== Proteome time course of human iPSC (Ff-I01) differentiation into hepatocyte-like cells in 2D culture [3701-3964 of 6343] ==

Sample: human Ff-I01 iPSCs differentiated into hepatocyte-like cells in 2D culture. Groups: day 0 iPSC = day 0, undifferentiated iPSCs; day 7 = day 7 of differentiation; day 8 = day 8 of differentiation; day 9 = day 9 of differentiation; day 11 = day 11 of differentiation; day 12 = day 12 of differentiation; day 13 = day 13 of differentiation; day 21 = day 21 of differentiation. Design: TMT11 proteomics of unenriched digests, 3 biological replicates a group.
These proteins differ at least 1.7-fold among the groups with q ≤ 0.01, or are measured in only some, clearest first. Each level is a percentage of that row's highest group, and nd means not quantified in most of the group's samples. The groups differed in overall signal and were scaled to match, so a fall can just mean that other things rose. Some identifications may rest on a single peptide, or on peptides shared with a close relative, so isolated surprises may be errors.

Gene name	Protein	day 0 iPSC	day 7	day 8	day 9	day 11	day 12	day 13	day 21
SPAG9	C-Jun-amino-terminal kinase-interacting protein 4	58	33	36	39	41	56	62	100
SNX16	Sorting nexin-16	37	100	90	76	63	55	54	52
TIMM8A	Mitochondrial import inner membrane translocase subunit Tim8 A	34	35	37	30	38	42	52	100
ERICH1	Glutamate-rich protein 1	70	92	89	100	78	61	49	32
WBP11	WW domain-binding protein 11	70	100	86	86	77	66	65	42
DUS3L	tRNA-dihydrouridine(47) synthase [NAD(P)(+)]-like	100	65	52	51	43	40	35	40
TRO	Trophinin	55	72	100	79	80	47	44	25
RXRA	Retinoic acid receptor RXR-alpha	32	49	45	52	84	100	69	49
NUP133	Nuclear pore complex protein Nup133	100	86	67	73	63	58	58	39
SMPD4	Sphingomyelin phosphodiesterase 4	31	86	100	82	69	73	45	32
DDX46	Probable ATP-dependent RNA helicase DDX46	100	92	86	88	69	56	51	45
POLR1F	DNA-directed RNA polymerase I subunit RPA43	67	100	94	98	87	70	68	37
ZNF581	Zinc finger protein 581	42	100	68	60	63	55	44	33
ZDHHC20	Palmitoyltransferase	35	50	66	77	88	86	100	82
AHSA1	Activator of 90 kDa heat shock protein ATPase homolog 1	100	51	45	49	39	37	31	26
SUPT5H	Transcription elongation factor SPT5	92	100	88	82	71	60	60	45
BRD9	Bromodomain-containing protein 9	73	94	88	90	100	82	74	41
KBTBD2	Kelch repeat and BTB domain-containing protein 2	100	53	52	66	54	38	40	17
DDRGK1	DDRGK domain-containing protein 1	26	74	100	76	53	66	63	83
UBE2A	Ubiquitin-conjugating enzyme E2 A	100	52	43	54	44	36	33	37
RBM14	RNA-binding protein 14	54	100	80	74	59	57	55	36
NUP93	Nuclear pore complex protein Nup93	100	96	88	82	70	63	57	42
NARS1	Asparagine--tRNA ligase, cytoplasmic	100	59	59	54	45	41	34	62
INTS2	Integrator complex subunit 2	79	100	96	91	74	65	66	42
PITPNA	Phosphatidylinositol transfer protein alpha isoform	100	27	22	30	27	29	29	39
DRG1	Developmentally-regulated GTP-binding protein 1	100	59	62	55	56	51	43	41
ZBTB34	Zinc finger and BTB domain-containing protein 34	38	99	94	87	87	100	89	54
ULK3	Serine/threonine-protein kinase ULK3	100	29	38	42	51	47	43	52
PAN3	PAN2-PAN3 deadenylation complex subunit PAN3	100	75	77	68	62	65	55	38
ARHGAP17	Rho GTPase-activating protein 17	65	39	37	45	45	52	59	100
CLIP1	CAP-Gly domain-containing linker protein 1	44	35	42	45	56	54	61	100
EMC10	ER membrane protein complex subunit 10	25	89	100	66	58	68	75	85
ITPA	Inosine triphosphate pyrophosphatase	100	49	41	44	36	32	30	36
CREB1	Cyclic AMP-responsive element-binding protein 1	66	100	78	79	67	61	56	36
GLA	Alpha-galactosidase A	100	68	70	80	73	53	57	29
HEATR5B	HEAT repeat-containing protein 5B	54	38	44	43	44	47	46	100
MINDY1	Ubiquitin carboxyl-terminal hydrolase MINDY-1	26	18	28	21	27	28	28	100
TIA1	Nucleolysin TIA-1 isoform p40	86	100	81	97	82	59	65	43
PEX1	Peroxisomal ATPase PEX1	89	48	49	48	44	55	61	100
IMPDH1	Inosine-5-monophosphate dehydrogenase	100	48	36	33	22	21	23	29
GSKIP	GSK3B-interacting protein	100	72	60	60	37	38	39	31
TAF9	Transcription initiation factor TFIID subunit 9	64	100	92	81	71	61	56	41
SNRPG	Small nuclear ribonucleoprotein G	82	100	91	95	79	58	66	39
RPUSD2	Pseudouridylate synthase RPUSD2	100	96	74	76	58	54	46	33
SH3BGRL3	SH3 domain-binding glutamic acid-rich-like protein 3	46	23	28	36	32	31	41	100
BLZF1	Golgin-45	19	43	43	47	38	46	51	100
TM7SF2	Delta(14)-sterol reductase TM7SF2	18	64	100	85	52	62	52	12
GPCPD1	Glycerophosphocholine phosphodiesterase GPCPD1	100	28	29	30	38	42	41	51
TTC5	Tetratricopeptide repeat protein 5	100	58	56	72	51	43	43	32
SAP18	Histone deacetylase complex subunit SAP18	35	100	88	87	72	57	66	37
RSBN1	Lysine-specific demethylase 9	95	100	91	85	59	45	45	42
NUDT12	NAD-capped RNA hydrolase NUDT12	76	45	44	41	47	58	67	100
WDR13	WD repeat-containing protein 13	38	38	50	52	53	61	73	100
SYNE2	Nesprin-2	63	38	52	60	92	93	100	70
RAD17	Cell cycle checkpoint protein RAD17	96	91	100	97	87	70	60	38
ITCH	E3 ubiquitin-protein ligase Itchy homolog	51	42	50	59	62	80	82	100
ZFAND5	AN1-type zinc finger protein 5	100	35	27	37	41	37	35	26
MYL3	Myosin light chain 3	61	38	34	42	72	71	80	100
PREP	Prolyl endopeptidase	100	29	28	35	33	33	32	27
ZNF8	Zinc finger protein 8	100	64	54	60	60	45	36	36
PRDX1	Peroxiredoxin-1	52	30	30	36	39	53	56	100
ACAD8	Isobutyryl-CoA dehydrogenase, mitochondrial	100	42	48	42	47	47	51	35
CRTAP	Cartilage-associated protein	41	90	89	80	83	90	100	85
ELP5	Elongator complex protein 5	100	47	49	48	48	42	33	29
SLC2A1	Solute carrier family 2, facilitated glucose transporter member 1	100	38	30	33	21	32	32	31
PIH1D1	PIH1 domain-containing protein 1	100	41	41	40	43	38	37	37
HUWE1	E3 ubiquitin-protein ligase HUWE1	100	38	40	44	46	43	37	34
RNASEH1	Ribonuclease H1	92	83	100	86	49	53	52	27
UHRF2	E3 ubiquitin-protein ligase UHRF2	100	70	75	94	82	72	46	36
RUFY1	RUN and FYVE domain-containing protein 1	46	40	39	44	48	50	52	100
CLINT1	Clathrin interactor 1	76	44	55	59	73	80	81	100
WWP2	NEDD4-like E3 ubiquitin-protein ligase WWP2	100	57	58	78	54	39	48	42
PPIH	Peptidyl-prolyl cis-trans isomerase H	100	96	84	82	76	67	68	44
SIN3B	Paired amphipathic helix protein Sin3b	54	100	91	96	84	70	64	39
ERCC6	DNA excision repair protein ERCC-6	38	89	100	96	96	87	78	64
NTMT1	N-terminal Xaa-Pro-Lys N-methyltransferase 1	100	67	66	63	43	39	32	47
ERN1	Serine/threonine-protein kinase/endoribonuclease IRE1	27	100	85	58	66	88	94	92
AHCY	Adenosylhomocysteinase	100	29	30	37	37	39	38	39
RFLNA	Refilin-A	22	19	13	20	43	55	100	23
GAK	Cyclin-G-associated kinase	76	41	49	51	56	67	65	100
UTP18	U3 small nucleolar RNA-associated protein 18 homolog	93	100	96	75	73	67	63	36
NIP7	60S ribosome subunit biogenesis protein NIP7 homolog	69	100	61	51	43	41	46	39
KRTCAP3	Keratinocyte-associated protein 3	39	34	36	22	29	48	57	100
PHF2	Lysine-specific demethylase PHF2	31	52	66	82	100	62	43	26
CCDC6	Coiled-coil domain-containing protein 6	100	38	37	41	37	39	38	52
SYF2	Pre-mRNA-splicing factor SYF2	63	100	77	72	61	45	51	40
ZFPL1	Zinc finger protein-like 1	37	79	73	64	69	76	100	97
CGNL1	Cingulin-like protein 1	94	100	79	68	34	38	41	47
CACNA2D2	Voltage-dependent calcium channel subunit alpha-2/delta-2	100	90	85	71	49	40	46	39
BEND5	BEN domain-containing protein 5	32	37	32	52	74	65	100	20
LRCH4	Leucine-rich repeat and calponin homology domain-containing protein 4	29	75	80	69	67	66	85	100
ECHDC1	Ethylmalonyl-CoA decarboxylase	74	58	56	51	44	44	50	100
EFTUD2	116 kDa U5 small nuclear ribonucleoprotein component	84	100	96	86	80	65	64	41
CD55	Complement decay-accelerating factor	71	89	95	100	47	32	32	37
PTPN1	Tyrosine-protein phosphatase non-receptor type 1	41	100	90	90	75	74	75	76
POLA1	DNA polymerase	100	26	35	34	25	20	16	25
DNAJA2	DnaJ homolog subfamily A member 2	100	60	57	56	51	45	36	38
SRSF4	Serine/arginine-rich splicing factor 4	47	100	89	95	80	61	68	36
PLXND1	Plexin-D1	69	25	35	32	36	42	68	100
MZT1	Mitotic-spindle organizing protein 1	100	61	58	64	69	53	44	38
PTS	6-pyruvoyl tetrahydrobiopterin synthase	57	28	34	37	37	36	32	100
CPSF2	Cleavage and polyadenylation specificity factor subunit 2	80	100	87	80	70	66	64	38
LASS5	Ceramide synthase 5	34	100	98	79	73	78	84	77
RBM12B	RNA-binding protein 12B	59	100	87	82	65	58	63	37
STXBP1	Syntaxin-binding protein 1	100	73	79	89	54	50	47	35
SNRNP27	U4/U6.U5 small nuclear ribonucleoprotein 27 kDa protein	61	100	84	74	67	61	59	43
PRPF3	U4/U6 small nuclear ribonucleoprotein Prp3	46	100	87	89	74	74	55	39
CLCN2	Chloride channel protein 2	28	74	78	95	100	85	91	43
ZSCAN20	Zinc finger and SCAN domain-containing protein 20	46	83	85	100	97	72	68	39
IDE	Insulin-degrading enzyme	100	34	32	36	33	41	39	49
SLC25A17	Peroxisomal membrane protein PMP34	48	48	45	33	32	48	49	100
TOR1A	Torsin-1A	37	91	100	75	60	62	63	80
HEATR5A	HEAT repeat-containing protein 5A	91	39	57	57	76	87	100	93
MACO1	Macoilin	29	41	48	48	53	66	76	100
FAM98B	Protein FAM98B	94	100	90	92	78	60	55	42
KANK2	KN motif and ankyrin repeat domain-containing protein 2	59	88	100	99	70	66	62	39
HOOK2	Protein Hook homolog 2	52	36	43	46	48	45	51	100
KRAS	GTPase KRas	37	65	75	76	82	93	100	89
SAP30BP	SAP30-binding protein	100	90	70	73	62	53	50	40
LSM5	U6 snRNA-associated Sm-like protein LSm5	100	85	79	77	76	67	60	42
HNRNPA2B1	Heterogeneous nuclear ribonucleoproteins A2/B1	76	100	74	77	74	63	68	40
COG1	Conserved oligomeric Golgi complex subunit 1	35	56	61	47	59	68	82	100
HDDC2	5'-deoxynucleotidase HDDC2	100	42	37	45	36	33	32	29
MAD1L1	Mitotic spindle assembly checkpoint protein MAD1	71	100	95	77	71	54	64	40
ZFAND1	AN1-type zinc finger protein 1	100	40	39	35	47	45	50	29
EPHB4	Ephrin type-B receptor 4	35	77	80	78	76	91	100	39
DCAF1	DDB1- and CUL4-associated factor 1	100	46	47	55	57	41	40	54
POLL	DNA polymerase lambda	100	90	94	75	55	43	38	36
MED8	Mediator of RNA polymerase II transcription subunit 8	57	100	96	91	75	60	63	41
DCAF7	DDB1- and CUL4-associated factor 7	100	98	91	96	74	62	50	42
BCAR1	Breast cancer anti-estrogen resistance protein 1	100	42	33	37	28	31	29	49
CIR1	Corepressor interacting with RBPJ 1	38	100	78	70	59	56	48	40
BAZ1A	Bromodomain adjacent to zinc finger domain protein 1A	44	86	88	100	72	43	38	46
ERICH2	Glutamate-rich protein 2	62	29	40	40	54	65	72	100
LUZP1	Leucine zipper protein 1	51	100	74	61	50	42	47	50
PPIL4	Peptidyl-prolyl cis-trans isomerase-like 4	96	100	95	90	67	55	50	42
WTIP	Wilms tumor protein 1-interacting protein	61	100	80	53	52	53	47	26
NUP210	Nuclear pore membrane glycoprotein 210	35	42	58	67	83	100	78	50
HAUS2	HAUS augmin-like complex subunit 2	100	36	35	34	39	33	31	27
ETF1	Eukaryotic peptide chain release factor subunit 1	100	33	31	38	35	36	29	44
ZNF451	Zinc finger protein 451	100	67	58	57	54	44	41	42
TAF6	Transcription initiation factor TFIID subunit 6	100	92	89	79	69	59	56	43
ADGRL1	Adhesion G protein-coupled receptor L1	100	82	99	63	52	42	31	39
LARP7	La-related protein 7	100	44	48	52	74	88	81	78
ANP32B	Acidic leucine-rich nuclear phosphoprotein 32 family member B	66	100	73	90	62	42	40	21
EPB41L3	Band 4.1-like protein 3	29	71	77	73	67	82	88	100
TNFRSF10B	Tumor necrosis factor receptor superfamily member 10B	41	48	47	47	74	84	100	88
WDR74	WD repeat-containing protein 74	73	100	78	65	51	42	45	39
CHMP6	Charged multivesicular body protein 6	38	61	67	62	71	71	81	100
TMEM161A	Transmembrane protein 161A	36	100	99	84	69	82	64	29
ZNF687	Zinc finger protein 687	72	100	87	77	76	67	53	37
COMMD3-BMI1	Polycomb complex protein BMI-1	44	100	98	99	81	62	59	59
RFX1	MHC class II regulatory factor RFX1	50	100	93	87	74	71	56	43
FDX2	Ferredoxin-2, mitochondrial	34	79	65	59	60	63	74	100
LUC7L3	Luc7-like protein 3	100	84	77	97	76	67	55	38
C1orf198	Uncharacterized protein C1orf198	78	100	79	60	46	46	47	65
SLC25A33	Solute carrier family 25 member 33	27	74	58	41	41	43	48	100
MAP2K1	Dual specificity mitogen-activated protein kinase kinase 1	100	69	64	49	34	39	33	42
ARAP1	Arf-GAP with Rho-GAP domain, ANK repeat and PH domain-containing protein 1	100	41	41	47	41	48	43	69
GPS1	COP9 signalosome complex subunit 1	100	47	42	51	45	44	36	32
RAB33B	Ras-related protein Rab-33B	32	76	70	58	69	94	100	74
CC2D1A	Coiled-coil and C2 domain-containing protein 1A	45	50	49	52	46	47	42	100
CDR2L	Cerebellar degeneration-related protein 2-like	98	89	95	100	58	45	41	47
LSM6	U6 snRNA-associated Sm-like protein LSm6	94	100	94	83	79	66	59	42
HNRNPM	Heterogeneous nuclear ribonucleoprotein M	59	100	85	77	70	62	66	37
HBS1L	HBS1-like protein	100	45	50	45	44	47	36	38
GNPTG	N-acetylglucosamine-1-phosphotransferase subunit gamma	29	44	44	40	46	54	68	100
PFDN6	Prefoldin subunit 6	100	47	41	50	46	41	33	29
KHDC4	KH homology domain-containing protein 4	100	92	81	77	67	52	53	32
GRPEL2	GrpE protein homolog 2, mitochondrial	66	100	82	61	48	46	45	42
TAF7	Transcription initiation factor TFIID subunit 7	100	86	69	77	69	57	54	43
BUD31	Protein BUD31 homolog	66	100	87	83	72	69	58	44
CDC42	Cell division control protein 42 homolog	41	38	36	44	57	74	79	100
ECSIT	Evolutionarily conserved signaling intermediate in Toll pathway, mitochondrial	58	48	45	34	47	56	74	100
VEZF1	Vascular endothelial zinc finger 1	64	95	82	100	75	56	42	35
PDZD11	PDZ domain-containing protein 11	41	44	45	42	48	58	66	100
XRCC5	X-ray repair cross-complementing protein 5	100	73	71	67	64	54	56	43
DNAAF10	Dynein axonemal assembly factor 10	100	43	46	49	50	50	46	45
PRCC	Proline-rich protein PRCC	87	100	74	57	61	52	54	39
SNX7	Sorting nexin-7	52	43	48	55	75	90	100	91
ABCF2	ATP-binding cassette sub-family F member 2	100	59	65	70	61	54	40	53
USP4	Ubiquitin carboxyl-terminal hydrolase 4	100	37	38	46	48	44	43	31
DIS3L	DIS3-like exonuclease 1	100	56	61	67	58	54	48	37
RAB35	Ras-related protein Rab-35	34	75	73	73	62	79	77	100
TSNAX	Translin-associated protein X	100	46	38	45	37	32	30	33
KIF20B	Kinesin-like protein KIF20B	100	64	75	46	35	23	19	19
SNIP1	Smad nuclear-interacting protein 1	39	100	78	75	68	68	55	36
PMM1	Phosphomannomutase 1	27	33	35	45	35	39	43	100
INO80C	INO80 complex subunit C	83	100	92	85	63	52	44	33
MED15	Mediator of RNA polymerase II transcription subunit 15	99	100	90	81	76	64	66	46
BANF1	Barrier-to-autointegration factor	80	100	73	81	64	62	42	33
DBN1	Drebrin	66	100	86	91	84	71	82	40
POLR2D	DNA-directed RNA polymerase II subunit RPB4	97	100	87	80	73	57	64	44
RPAP3	RNA polymerase II-associated protein 3	100	40	40	43	44	41	35	38
TMBIM6	Bax inhibitor 1	25	80	71	74	94	97	64	100
ALDH9A1	4-trimethylaminobutyraldehyde dehydrogenase	100	46	53	54	52	54	60	50
EIF4A1	Eukaryotic initiation factor 4A-I	100	45	43	47	41	37	34	44
CENPI	Centromere protein I	61	86	100	89	88	66	57	27
U2AF1	Splicing factor U2AF 35 kDa subunit	68	100	82	92	73	64	60	45
LMNB2	Lamin-B2	49	100	93	80	63	52	52	34
PLEKHB2	Pleckstrin homology domain-containing family B member 2	34	100	78	69	50	55	71	89
NAA60	N-alpha-acetyltransferase 60	37	56	55	70	58	61	80	100
ACTB	Actin, cytoplasmic 1	40	60	56	41	45	49	71	100
AP1G2	AP-1 complex subunit gamma-like 2	36	39	46	53	56	62	64	100
ILKAP	Integrin-linked kinase-associated serine/threonine phosphatase 2C	90	100	82	84	51	49	44	35
TMEM30A	Cell cycle control protein 50A	42	42	50	47	68	86	100	98
KHDRBS1	KH domain-containing, RNA-binding, signal transduction-associated protein 1	60	100	94	89	88	76	78	42
YWHAB	14-3-3 protein beta/alpha	100	27	23	36	34	31	27	39
IMPA2	Inositol monophosphatase 2	100	48	48	39	48	61	58	98
ZC3H18	Zinc finger CCCH domain-containing protein 18	60	100	82	85	65	57	61	41
SCAI	Protein SCAI	100	75	84	86	84	75	65	38
ESD	S-formylglutathione hydrolase	100	50	49	45	34	37	30	35
TANK	TRAF family member-associated NF-kappa-B activator	75	36	31	40	50	57	54	100
CBR4	3-oxoacyl-[acyl-carrier-protein] reductase	42	34	39	45	52	53	62	100
GET3	ATPase GET3	100	79	72	72	60	57	53	43
SLC22A17	Solute carrier family 22 member 17	75	75	100	76	39	50	42	31
VAMP7	Vesicle-associated membrane protein 7	35	60	61	63	60	63	69	100
MYL6B	Myosin light chain 6B	78	37	39	50	61	71	76	100
TROAP	Tastin	40	88	100	89	41	34	31	28
FAM234A	Protein FAM234A	56	72	70	71	74	96	100	37
ISOC1	Isochorismatase domain-containing protein 1	70	42	42	41	38	44	48	100
DYNC1LI1	Cytoplasmic dynein 1 light intermediate chain 1	100	36	40	47	57	59	57	67
BLOC1S1	Biogenesis of lysosome-related organelles complex 1 subunit 1	44	61	67	68	73	77	82	100
FLOT2	Flotillin-2	36	60	67	58	69	73	81	100
ALDH7A1	Alpha-aminoadipic semialdehyde dehydrogenase	100	47	52	50	57	62	70	40
FGD6	FYVE, RhoGEF and PH domain-containing protein 6	35	69	92	100	65	54	55	37
E2F4	Transcription factor E2F4	100	79	72	72	71	62	60	40
FOXP4	Forkhead box protein P4	31	47	38	63	100	72	62	40
FH	Fumarate hydratase, mitochondrial	40	42	41	39	47	56	70	100
LEO1	RNA polymerase-associated protein LEO1	82	100	84	86	74	59	64	45
CEBPZ	CCAAT/enhancer-binding protein zeta	100	86	95	75	67	76	61	35
ERO1A	ERO1-like protein alpha	32	100	83	57	45	48	44	68
SCLY	Selenocysteine lyase	100	40	36	37	37	35	39	46
TAF13	Transcription initiation factor TFIID subunit 13	56	100	84	76	65	52	51	35
RTFDC1	Protein RTF2 homolog	100	97	93	81	68	57	53	39
UHRF1BP1	UHRF1-binding protein 1	82	37	40	44	50	49	54	100
PAGR1	PAXIP1-associated glutamate-rich protein 1	100	87	79	75	83	74	78	44
SEC31A	Protein transport protein Sec31A	40	33	35	38	51	55	70	100
FAAP100	Fanconi anemia core complex-associated protein 100	100	57	53	57	56	39	39	34
KAT8	Histone acetyltransferase KAT8	100	70	67	61	67	56	48	42
NSMAF	Protein FAN	100	58	64	71	68	73	60	20
EEF2K	Eukaryotic elongation factor 2 kinase	100	20	18	21	29	30	40	28
PIGS	GPI-anchor transamidase component PIGS	40	72	83	73	82	100	91	90
CTU1	Cytoplasmic tRNA 2-thiolation protein 1	100	43	53	55	41	45	37	38
CCT6A	T-complex protein 1 subunit zeta	100	65	62	66	53	47	39	36
DFFA	DNA fragmentation factor subunit alpha	100	62	59	60	48	41	35	26
COA3	Cytochrome c oxidase assembly factor 3 homolog, mitochondrial	35	54	56	54	67	70	77	100
RBM22	Pre-mRNA-splicing factor RBM22	56	100	84	82	77	67	65	41
TRIP11	Thyroid receptor-interacting protein 11	36	50	49	35	37	44	56	100
CTTNBP2NL	CTTNBP2 N-terminal-like protein	96	93	100	94	75	55	53	47
CBLL1	E3 ubiquitin-protein ligase Hakai	75	100	89	84	72	69	66	40
CHD8	Chromodomain-helicase-DNA-binding protein 8	93	93	100	93	74	65	53	40
TRIM13	E3 ubiquitin-protein ligase TRIM13	32	90	94	91	88	100	82	68
TSEN34	tRNA-splicing endonuclease subunit Sen34	100	60	60	56	52	41	39	35
ARL16	ADP-ribosylation factor-like protein 16	65	87	100	71	68	79	95	38
G3BP1	Ras GTPase-activating protein-binding protein 1	100	54	56	68	55	38	40	41
SNU13	NHP2-like protein 1	56	100	94	77	67	55	53	40
TMEM189	Transmembrane protein 189	35	59	60	54	69	97	96	100
SERPINB1	Leukocyte elastase inhibitor	28	32	33	34	32	28	29	100
KLHL42	Kelch-like protein 42	100	65	71	69	84	81	71	36
NEIL2	Endonuclease 8-like 2	78	93	100	80	49	46	44	30
TRIM26	Tripartite motif-containing protein 26	82	100	86	79	47	46	41	57
ESRP1	Epithelial splicing regulatory protein 1	76	100	85	79	75	61	54	42
AMOTL2	Angiomotin-like protein 2	32	100	74	61	55	52	52	57